# Fecal diacylglycerols in six-month-old infants with atopic dermatitis, with or without food allergy

Diacylglycerols were measured by targeted LC-MS/MS in stool from six-month-old infants. The infants were healthy, had atopic dermatitis alone, or had atopic dermatitis with food allergy. Diacylglycerols are intermediates of fat digestion and lipid signalling. In infant stool they can reflect breakdown of dietary milk triglycerides, along with microbial and host sources.

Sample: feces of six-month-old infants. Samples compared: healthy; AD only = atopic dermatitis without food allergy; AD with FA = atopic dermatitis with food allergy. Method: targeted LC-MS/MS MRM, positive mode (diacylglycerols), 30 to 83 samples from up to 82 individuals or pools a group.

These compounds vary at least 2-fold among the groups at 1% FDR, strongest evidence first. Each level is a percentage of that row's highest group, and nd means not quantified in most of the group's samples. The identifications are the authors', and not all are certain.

DG 18:0_20:4	healthy = 69, AD only = 3, AD with FA = 100
DG 18:1_18:1	healthy = 50, AD only = 11, AD with FA = 100
DG 16:0_18:1	healthy = 77, AD only = 15, AD with FA = 100
DG 18:0_18:2	healthy = 78, AD only = 21, AD with FA = 100
DG 18:0_18:0	healthy = 52, AD only = 41, AD with FA = 100

All five varying diacylglycerol species are highest in the atopic dermatitis with food allergy group and lowest in infants with atopic dermatitis alone. The arachidonate-containing DG 18:0_20:4 shows the sharpest drop in that group. Because these five species move together and values are per mg of stool, differences in diet or stool consistency between groups may contribute. The food-allergy group has 83 samples from 82 infants.